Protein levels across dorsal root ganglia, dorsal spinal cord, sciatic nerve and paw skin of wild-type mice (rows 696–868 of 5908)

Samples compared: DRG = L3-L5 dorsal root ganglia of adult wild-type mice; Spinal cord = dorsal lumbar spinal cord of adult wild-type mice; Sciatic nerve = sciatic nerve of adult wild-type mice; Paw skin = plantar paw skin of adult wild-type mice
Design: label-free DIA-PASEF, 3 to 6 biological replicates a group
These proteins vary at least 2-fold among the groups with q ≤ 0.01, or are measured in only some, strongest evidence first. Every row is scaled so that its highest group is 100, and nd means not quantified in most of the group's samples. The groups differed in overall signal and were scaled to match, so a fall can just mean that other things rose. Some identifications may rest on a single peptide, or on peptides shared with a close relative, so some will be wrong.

Cpsf6 – Cleavage and polyadenylation specificity factor subunit 6 — DRG = 33, Spinal cord = 14, Sciatic nerve = 13, Paw skin = 100
Micos13 – MICOS complex subunit MIC13 — DRG = 26, Spinal cord = 100, Sciatic nerve = 22, Paw skin = 7
Cadps2 – Calcium-dependent secretion activator 2 — DRG = 7, Spinal cord = 100, Sciatic nerve = nd, Paw skin = nd
Ppl – Periplakin — DRG = nd, Spinal cord = 3, Sciatic nerve = 10, Paw skin = 100
Slc25a11 – Mitochondrial 2-oxoglutarate/malate carrier protein — DRG = 24, Spinal cord = 100, Sciatic nerve = 12, Paw skin = 20
Rpl38 – Large ribosomal subunit protein eL38 — DRG = 100, Spinal cord = 28, Sciatic nerve = 6, Paw skin = 61
Ints3 – Integrator complex subunit 3 — DRG = 13, Spinal cord = 8, Sciatic nerve = nd, Paw skin = 100
Sult4a1 – Sulfotransferase 4A1 — DRG = 63, Spinal cord = 100, Sciatic nerve = 48, Paw skin = 9
Kdm5a – Lysine-specific demethylase 5A — DRG = 7, Spinal cord = 12, Sciatic nerve = 100, Paw skin = 26
Rab32 – Ras-related protein Rab-32 — DRG = 45, Spinal cord = 9, Sciatic nerve = 100, Paw skin = 66
Tmem214 – Transmembrane protein 214 — DRG = 38, Spinal cord = 100, Sciatic nerve = 13, Paw skin = 66
Cd151 – CD151 antigen — DRG = 51, Spinal cord = 11, Sciatic nerve = 100, Paw skin = 13
Slc8a2 – Sodium/calcium exchanger 2 — DRG = 7, Spinal cord = 100, Sciatic nerve = nd, Paw skin = nd
Ttyh1 – Protein tweety homolog 1 — DRG = 59, Spinal cord = 100, Sciatic nerve = 47, Paw skin = 7
Vcl – Vinculin — DRG = 42, Spinal cord = 15, Sciatic nerve = 100, Paw skin = 53
Camkv – CaM kinase-like vesicle-associated protein — DRG = 7, Spinal cord = 100, Sciatic nerve = 5, Paw skin = 11
Ctnnb1 – Catenin beta-1 — DRG = 14, Spinal cord = 13, Sciatic nerve = 22, Paw skin = 100
Nacad – NAC-alpha domain-containing protein 1 — DRG = 100, Spinal cord = 12, Sciatic nerve = 6, Paw skin = nd
Pik3c2a – Phosphatidylinositol 4-phosphate 3-kinase C2 domain-containing subunit alpha — DRG = 100, Spinal cord = 51, Sciatic nerve = 12, Paw skin = 20
Cbr3 – Carbonyl reductase [NADPH] 3 — DRG = 23, Spinal cord = 13, Sciatic nerve = 55, Paw skin = 100
Mrpl11 – Large ribosomal subunit protein uL11m — DRG = 43, Spinal cord = 15, Sciatic nerve = 100, Paw skin = 10
Atp6v0d1 – V-type proton ATPase subunit d 1 — DRG = 15, Spinal cord = 100, Sciatic nerve = 11, Paw skin = 20
Gga3 – ADP-ribosylation factor-binding protein GGA3 — DRG = 100, Spinal cord = 19, Sciatic nerve = 11, Paw skin = nd
Mgst3 – Glutathione S-transferase 3, mitochondrial — DRG = 32, Spinal cord = 100, Sciatic nerve = 11, Paw skin = 9
Cadm2 – Cell adhesion molecule 2 — DRG = 11, Spinal cord = 100, Sciatic nerve = 36, Paw skin = nd
Slc2a1 – Solute carrier family 2, facilitated glucose transporter member 1 — DRG = 31, Spinal cord = 62, Sciatic nerve = 100, Paw skin = 10
Map4 – Microtubule-associated protein 4 — DRG = 35, Spinal cord = 18, Sciatic nerve = 100, Paw skin = 16
Glrb – Glycine receptor subunit beta — DRG = 4, Spinal cord = 100, Sciatic nerve = nd, Paw skin = nd
Ckmt2 – Creatine kinase S-type, mitochondrial — DRG = 3, Spinal cord = 1, Sciatic nerve = 100, Paw skin = 20
Atp6v0c – V-type proton ATPase 16 kDa proteolipid subunit c — DRG = 41, Spinal cord = 100, Sciatic nerve = 9, Paw skin = 19
Epb41/Epb41l3 – Protein 4.1 — DRG = 31, Spinal cord = 100, Sciatic nerve = 78, Paw skin = 6
Cdk9 – Cyclin-dependent kinase 9 — DRG = 28, Spinal cord = 11, Sciatic nerve = 18, Paw skin = 100
Rps18 – Small ribosomal subunit protein uS13 — DRG = 77, Spinal cord = 32, Sciatic nerve = 13, Paw skin = 100
Prkcb – Protein kinase C beta type — DRG = 70, Spinal cord = 93, Sciatic nerve = 100, Paw skin = 11
Uaca – Uveal autoantigen with coiled-coil domains and ankyrin repeats — DRG = 15, Spinal cord = nd, Sciatic nerve = 100, Paw skin = 11
Cox6b1 – Cytochrome c oxidase subunit 6B1 — DRG = 27, Spinal cord = 100, Sciatic nerve = 23, Paw skin = 6
Tusc3 – Dolichyl-diphosphooligosaccharide--protein glycosyltransferase subunit TUSC3 — DRG = 100, Spinal cord = 54, Sciatic nerve = 11, Paw skin = 30
Stat6 – Signal transducer and transcription activator 6 — DRG = 67, Spinal cord = 12, Sciatic nerve = 100, Paw skin = 98
Prrc1 – Protein PRRC1 — DRG = 64, Spinal cord = 12, Sciatic nerve = 45, Paw skin = 100
Bag3 – BAG family molecular chaperone regulator 3 — DRG = 49, Spinal cord = 10, Sciatic nerve = 100, Paw skin = 41
Sipa1 – Signal-induced proliferation-associated protein 1 — DRG = 15, Spinal cord = 8, Sciatic nerve = 34, Paw skin = 100
Chat – Choline O-acetyltransferase — DRG = 14, Spinal cord = 6, Sciatic nerve = 100, Paw skin = nd
Cnrip1 – CB1 cannabinoid receptor-interacting protein 1 — DRG = 33, Spinal cord = 100, Sciatic nerve = 63, Paw skin = 10
Rad21 – Double-strand-break repair protein rad21 homolog — DRG = 20, Spinal cord = 11, Sciatic nerve = 22, Paw skin = 100
Nol10 – Nucleolar protein 10 — DRG = 3, Spinal cord = nd, Sciatic nerve = nd, Paw skin = 100
Arhgef10 – Rho guanine nucleotide exchange factor 10 — DRG = 47, Spinal cord = 40, Sciatic nerve = 100, Paw skin = 13
Serpinb8 – Serpin B8 — DRG = 8, Spinal cord = 10, Sciatic nerve = 17, Paw skin = 100
Igfbp7 – Insulin-like growth factor-binding protein 7 — DRG = 34, Spinal cord = 8, Sciatic nerve = 100, Paw skin = 44
Kif21a – Kinesin-like protein KIF21A — DRG = 100, Spinal cord = 57, Sciatic nerve = 80, Paw skin = 13
Rps20 – Small ribosomal subunit protein uS10 — DRG = 73, Spinal cord = 28, Sciatic nerve = 15, Paw skin = 100
Sema4d – Semaphorin-4D — DRG = 12, Spinal cord = 100, Sciatic nerve = 21, Paw skin = nd
Traf3 – TNF receptor-associated factor 3 — DRG = 12, Spinal cord = 100, Sciatic nerve = 10, Paw skin = nd
Hpcal4/Vsnl1 – Hippocalcin-like protein 4 — DRG = 6, Spinal cord = 100, Sciatic nerve = 7, Paw skin = nd
Atp5me – ATP synthase F(0) complex subunit e, mitochondrial — DRG = 42, Spinal cord = 100, Sciatic nerve = 45, Paw skin = 6
C1qbp – Complement component 1 Q subcomponent-binding protein, mitochondrial — DRG = 30, Spinal cord = 100, Sciatic nerve = 12, Paw skin = 22
Ptprn – Receptor-type tyrosine-protein phosphatase-like N — DRG = 10, Spinal cord = 100, Sciatic nerve = 12, Paw skin = nd
Snx17 – Sorting nexin-17 — DRG = 100, Spinal cord = 24, Sciatic nerve = 15, Paw skin = 19
Dlg3 – Disks large homolog 3 — DRG = 12, Spinal cord = 74, Sciatic nerve = 87, Paw skin = 100
Wdr54 – WD repeat-containing protein 54 — DRG = 41, Spinal cord = 100, Sciatic nerve = 89, Paw skin = 12
Trip10 – Cdc42-interacting protein 4 — DRG = 35, Spinal cord = 14, Sciatic nerve = 100, Paw skin = 47
Myo6 – Unconventional myosin-VI — DRG = 13, Spinal cord = 100, Sciatic nerve = 15, Paw skin = 37
Crtc3 – CREB-regulated transcription coactivator 3 — DRG = 35, Spinal cord = 8, Sciatic nerve = 100, Paw skin = 19
Nudcd1 – NudC domain-containing protein 1 — DRG = 40, Spinal cord = 96, Sciatic nerve = 12, Paw skin = 100
Ddx58 — DRG = 100, Spinal cord = 13, Sciatic nerve = 43, Paw skin = 86
Plbd1 – Phospholipase B-like 1 — DRG = 6, Spinal cord = nd, Sciatic nerve = 28, Paw skin = 100
Vars1 – Valine--tRNA ligase — DRG = 100, Spinal cord = 38, Sciatic nerve = 16, Paw skin = 48
Agap3 – Arf-GAP with GTPase, ANK repeat and PH domain-containing protein 3 — DRG = 45, Spinal cord = 100, Sciatic nerve = 48, Paw skin = 14
Myl9 – Myosin regulatory light polypeptide 9 — DRG = 24, Spinal cord = 10, Sciatic nerve = 50, Paw skin = 100
Pon3 – Serum paraoxonase/lactonase 3 — DRG = 19, Spinal cord = 11, Sciatic nerve = 100, Paw skin = 72
Golim4 – Golgi integral membrane protein 4 — DRG = 100, Spinal cord = 9, Sciatic nerve = 27, Paw skin = 67
Ggh – Gamma-glutamyl hydrolase — DRG = 11, Spinal cord = 9, Sciatic nerve = 19, Paw skin = 100
Atp6ap2 – Renin receptor — DRG = 18, Spinal cord = 100, Sciatic nerve = 12, Paw skin = 21
Nav1 – Neuron navigator 1 — DRG = 100, Spinal cord = 44, Sciatic nerve = 12, Paw skin = nd
Cntn2 – Contactin-2 — DRG = 14, Spinal cord = 100, Sciatic nerve = 40, Paw skin = nd
Qars1 – Glutamine--tRNA ligase — DRG = 65, Spinal cord = 15, Sciatic nerve = 20, Paw skin = 100
Ahcyl1/Ahcyl2 – S-adenosylhomocysteine hydrolase-like protein 1 — DRG = 24, Spinal cord = 100, Sciatic nerve = 24, Paw skin = 14
Ndufa4 – Cytochrome c oxidase subunit NDUFA4 — DRG = 21, Spinal cord = 100, Sciatic nerve = 27, Paw skin = 9
Dlg4 – Disks large homolog 4 — DRG = 12, Spinal cord = 100, Sciatic nerve = 22, Paw skin = nd
Rpl7a – Large ribosomal subunit protein eL8 — DRG = 64, Spinal cord = 21, Sciatic nerve = 13, Paw skin = 100
Atp8a1 – Phospholipid-transporting ATPase IA — DRG = 21, Spinal cord = 100, Sciatic nerve = 29, Paw skin = 16
Snph – Syntaphilin — DRG = 11, Spinal cord = 100, Sciatic nerve = 29, Paw skin = nd
Slc9a9 – Sodium/hydrogen exchanger 9 — DRG = 100, Spinal cord = 6, Sciatic nerve = 57, Paw skin = 30
Kifap3 – Kinesin-associated protein 3 — DRG = 100, Spinal cord = 30, Sciatic nerve = 68, Paw skin = 12
Coch – Cochlin — DRG = nd, Spinal cord = nd, Sciatic nerve = <1, Paw skin = 100
Ptms – Parathymosin — DRG = 35, Spinal cord = 7, Sciatic nerve = 100, Paw skin = 21
Nek4 – Serine/threonine-protein kinase Nek4 — DRG = 6, Spinal cord = 100, Sciatic nerve = 6, Paw skin = nd
Acsl4 – Long-chain-fatty-acid--CoA ligase 4 — DRG = 69, Spinal cord = 100, Sciatic nerve = 12, Paw skin = 28
Ano6 – Anoctamin-6 — DRG = 53, Spinal cord = 14, Sciatic nerve = 100, Paw skin = 32
Dnajb11 – DnaJ homolog subfamily B member 11 — DRG = 100, Spinal cord = 14, Sciatic nerve = 14, Paw skin = 17
Ehd4 – EH domain-containing protein 4 — DRG = 62, Spinal cord = 16, Sciatic nerve = 100, Paw skin = 42
Golga2 – Golgin subfamily A member 2 — DRG = 43, Spinal cord = 14, Sciatic nerve = 68, Paw skin = 100
Lrrc59 – Leucine-rich repeat-containing protein 59 — DRG = 100, Spinal cord = 20, Sciatic nerve = 14, Paw skin = 32
Efnb3 – Ephrin-B3 — DRG = nd, Spinal cord = 100, Sciatic nerve = 7, Paw skin = nd
Gstm7 – Glutathione S-transferase Mu 7 — DRG = 12, Spinal cord = 93, Sciatic nerve = 100, Paw skin = nd
Ttbk1 – Tau-tubulin kinase 1 — DRG = 10, Spinal cord = 20, Sciatic nerve = 100, Paw skin = nd
Npm1 – Nucleophosmin — DRG = 32, Spinal cord = 22, Sciatic nerve = 12, Paw skin = 100
Anxa2 – Annexin A2 — DRG = 47, Spinal cord = 14, Sciatic nerve = 100, Paw skin = 82
Aldh1l1 – Cytosolic 10-formyltetrahydrofolate dehydrogenase — DRG = 23, Spinal cord = 100, Sciatic nerve = 52, Paw skin = 16
Mars1 – Methionine--tRNA ligase, cytoplasmic — DRG = 100, Spinal cord = 20, Sciatic nerve = 16, Paw skin = 62
Rpl27 – Large ribosomal subunit protein eL27 — DRG = 67, Spinal cord = 18, Sciatic nerve = 13, Paw skin = 100
Ywhag – 14-3-3 protein gamma — DRG = 67, Spinal cord = 87, Sciatic nerve = 100, Paw skin = 14
Ovca2 – Esterase OVCA2 — DRG = 11, Spinal cord = 7, Sciatic nerve = 10, Paw skin = 100
Gabbr2 – Gamma-aminobutyric acid type B receptor subunit 2 — DRG = 6, Spinal cord = 100, Sciatic nerve = nd, Paw skin = nd
Sod2 – Superoxide dismutase [Mn], mitochondrial — DRG = 36, Spinal cord = 100, Sciatic nerve = 62, Paw skin = 13
Eef1b – Elongation factor 1-beta — DRG = 100, Spinal cord = 19, Sciatic nerve = 12, Paw skin = 37
Akap12 – A-kinase anchor protein 12 — DRG = 47, Spinal cord = 26, Sciatic nerve = 100, Paw skin = 12
Fabp5 – Fatty acid-binding protein 5 — DRG = 6, Spinal cord = 23, Sciatic nerve = 22, Paw skin = 100
Rbmxl1 – RNA binding motif protein, X-linked-like-1 — DRG = 36, Spinal cord = 35, Sciatic nerve = 8, Paw skin = 100
Ubl3 – Ubiquitin-like protein 3 — DRG = 21, Spinal cord = 39, Sciatic nerve = 100, Paw skin = 10
Mpp2 – MAGUK p55 subfamily member 2 — DRG = 67, Spinal cord = 100, Sciatic nerve = 12, Paw skin = nd
Ufsp2 – Ufm1-specific protease 2 — DRG = 100, Spinal cord = 25, Sciatic nerve = 15, Paw skin = 21
Aamdc – Mth938 domain-containing protein — DRG = 29, Spinal cord = 68, Sciatic nerve = 100, Paw skin = 11
Tmod2 – Tropomodulin-2 — DRG = 59, Spinal cord = 100, Sciatic nerve = 72, Paw skin = 13
Mrps22 – Small ribosomal subunit protein mS22 — DRG = 28, Spinal cord = 100, Sciatic nerve = 14, Paw skin = 20
Pkp1 – Plakophilin-1 — DRG = nd, Spinal cord = nd, Sciatic nerve = <1, Paw skin = 100
Ipo8 – Importin-8 — DRG = 74, Spinal cord = 11, Sciatic nerve = 24, Paw skin = 100
Glg1 – Golgi apparatus protein 1 — DRG = 100, Spinal cord = 24, Sciatic nerve = 16, Paw skin = 24
IntS13 – Integrator complex subunit 13 — DRG = 44, Spinal cord = 10, Sciatic nerve = 41, Paw skin = 100
Pawr – PRKC apoptosis WT1 regulator protein — DRG = 23, Spinal cord = 9, Sciatic nerve = 100, Paw skin = 99
Afg1l – AFG1-like ATPase — DRG = 24, Spinal cord = 100, Sciatic nerve = 12, Paw skin = nd
Pdlim1 – PDZ and LIM domain protein 1 — DRG = 9, Spinal cord = 34, Sciatic nerve = 37, Paw skin = 100
Vcpip1 – Deubiquitinating protein VCPIP1 — DRG = 82, Spinal cord = 88, Sciatic nerve = 100, Paw skin = 16
Ehd3 – EH domain-containing protein 3 — DRG = 74, Spinal cord = 99, Sciatic nerve = 100, Paw skin = 13
Pten – Phosphatidylinositol 3,4,5-trisphosphate 3-phosphatase and dual-specificity protein phosphatase PTEN — DRG = 100, Spinal cord = 38, Sciatic nerve = 51, Paw skin = 10
Arfgap1 – ADP-ribosylation factor GTPase-activating protein 1 — DRG = 15, Spinal cord = 100, Sciatic nerve = 14, Paw skin = 28
Magi3 – Membrane-associated guanylate kinase, WW and PDZ domain-containing protein 3 — DRG = 62, Spinal cord = 38, Sciatic nerve = 100, Paw skin = 15
Abcf1 – ATP-binding cassette sub-family F member 1 — DRG = 56, Spinal cord = 16, Sciatic nerve = 21, Paw skin = 100
Cct6b – T-complex protein 1 subunit zeta-2 — DRG = 100, Spinal cord = 2, Sciatic nerve = nd, Paw skin = nd
Ppef1 – Serine/threonine-protein phosphatase with EF-hands 1 — DRG = 39, Spinal cord = 13, Sciatic nerve = 100, Paw skin = nd
Rabl3 – Rab-like protein 3 — DRG = 100, Spinal cord = 31, Sciatic nerve = nd, Paw skin = 8
Abracl – Costars family protein ABRACL — DRG = 10, Spinal cord = 40, Sciatic nerve = 23, Paw skin = 100
Adipoq – Adiponectin — DRG = 7, Spinal cord = nd, Sciatic nerve = 42, Paw skin = 100
Cdh13 – Cadherin-13 — DRG = 6, Spinal cord = 22, Sciatic nerve = 30, Paw skin = 100
Coro2b – Coronin-2B — DRG = 100, Spinal cord = 88, Sciatic nerve = 41, Paw skin = 14
Otud7b – OTU domain-containing protein 7B — DRG = 21, Spinal cord = 62, Sciatic nerve = 100, Paw skin = 12
Mrpl51 – Large ribosomal subunit protein mL51 — DRG = 3, Spinal cord = 100, Sciatic nerve = nd, Paw skin = nd
Apoa4 – Apolipoprotein A-IV — DRG = 12, Spinal cord = 4, Sciatic nerve = 100, Paw skin = 28
Ahcyl2 – Putative adenosylhomocysteinase 3 — DRG = 23, Spinal cord = 100, Sciatic nerve = 54, Paw skin = 17
Ddah2 – Putative hydrolase DDAH2 — DRG = 35, Spinal cord = 19, Sciatic nerve = 100, Paw skin = 15
Rcc2 – Protein RCC2 — DRG = 33, Spinal cord = 14, Sciatic nerve = 15, Paw skin = 100
Pcmt1 – Protein-L-isoaspartate(D-aspartate) O-methyltransferase — DRG = 31, Spinal cord = 100, Sciatic nerve = 62, Paw skin = 16
Ndufb1 – NADH dehydrogenase [ubiquinone] 1 beta subcomplex subunit 1 — DRG = 41, Spinal cord = 100, Sciatic nerve = 39, Paw skin = 6
Rps26 – Small ribosomal subunit protein eS26 — DRG = 67, Spinal cord = 24, Sciatic nerve = 14, Paw skin = 100
Epha2 – Ephrin type-A receptor 2 — DRG = 3, Spinal cord = nd, Sciatic nerve = 100, Paw skin = 55
Cdk7 – Cyclin-dependent kinase 7 — DRG = 83, Spinal cord = 9, Sciatic nerve = nd, Paw skin = 100
Pdhx – Pyruvate dehydrogenase protein X component, mitochondrial — DRG = 39, Spinal cord = 100, Sciatic nerve = 31, Paw skin = 13
Btbd17 – BTB/POZ domain-containing protein 17 — DRG = 3, Spinal cord = 100, Sciatic nerve = nd, Paw skin = nd
Rpl28 – Large ribosomal subunit protein eL28 — DRG = 54, Spinal cord = 23, Sciatic nerve = 12, Paw skin = 100
Papss2 – Bifunctional 3'-phosphoadenosine 5'-phosphosulfate synthase 2 — DRG = 14, Spinal cord = 21, Sciatic nerve = 100, Paw skin = 66
Pars2 – Probable proline--tRNA ligase, mitochondrial — DRG = 14, Spinal cord = 100, Sciatic nerve = 10, Paw skin = 16
Ncan – Neurocan core protein — DRG = 8, Spinal cord = 100, Sciatic nerve = nd, Paw skin = 5
Mlc1 – Membrane protein MLC1 — DRG = 5, Spinal cord = 100, Sciatic nerve = nd, Paw skin = nd
Rtkn – Rhotekin — DRG = 37, Spinal cord = 25, Sciatic nerve = 100, Paw skin = 17
Cul7 – Cullin-7 — DRG = 100, Spinal cord = 10, Sciatic nerve = 38, Paw skin = nd
Dnmt1 – DNA (cytosine-5)-methyltransferase 1 — DRG = 16, Spinal cord = 100, Sciatic nerve = 11, Paw skin = 62
Ambra1 – Activating molecule in BECN1-regulated autophagy protein 1 — DRG = 5, Spinal cord = nd, Sciatic nerve = 100, Paw skin = nd
Epn1 – Epsin-1 — DRG = 31, Spinal cord = 100, Sciatic nerve = 57, Paw skin = 16
Csf1r – Macrophage colony-stimulating factor 1 receptor — DRG = 32, Spinal cord = 12, Sciatic nerve = 72, Paw skin = 100
Cul9 – Cullin-9 — DRG = 100, Spinal cord = 10, Sciatic nerve = nd, Paw skin = nd
Zdhhc17 – Palmitoyltransferase ZDHHC17 — DRG = 100, Spinal cord = 22, Sciatic nerve = 11, Paw skin = nd
Sptlc1 – Serine palmitoyltransferase 1 — DRG = 33, Spinal cord = 12, Sciatic nerve = 10, Paw skin = 100
Igkc – Immunoglobulin kappa constant — DRG = 24, Spinal cord = 6, Sciatic nerve = 100, Paw skin = 27
Endod1 – Endonuclease domain-containing 1 protein — DRG = 56, Spinal cord = 99, Sciatic nerve = 100, Paw skin = 12
F11r – Junctional adhesion molecule A — DRG = 38, Spinal cord = 13, Sciatic nerve = 100, Paw skin = 27
Icam1 – Intercellular adhesion molecule 1 — DRG = 24, Spinal cord = 12, Sciatic nerve = 100, Paw skin = 59
Ankrd17 – Ankyrin repeat domain-containing protein 17 — DRG = 100, Spinal cord = 41, Sciatic nerve = 14, Paw skin = 63
Flna – Filamin-A — DRG = 37, Spinal cord = 15, Sciatic nerve = 73, Paw skin = 100
Nectin2 – Nectin-2 — DRG = 83, Spinal cord = 13, Sciatic nerve = 100, Paw skin = 24
Hacd3 – Very-long-chain (3R)-3-hydroxyacyl-CoA dehydratase 3 — DRG = 100, Spinal cord = 81, Sciatic nerve = 28, Paw skin = 15
C1qa – Complement C1q subcomponent subunit A — DRG = 13, Spinal cord = 100, Sciatic nerve = 23, Paw skin = 10
Ap2a1/Ap2a2 – AP-2 complex subunit alpha-1 — DRG = 36, Spinal cord = 100, Sciatic nerve = 33, Paw skin = 16
Gpr158 – Metabotropic glycine receptor — DRG = 10, Spinal cord = 100, Sciatic nerve = nd, Paw skin = nd
Syt7 – Synaptotagmin-7 — DRG = 11, Spinal cord = 100, Sciatic nerve = 14, Paw skin = nd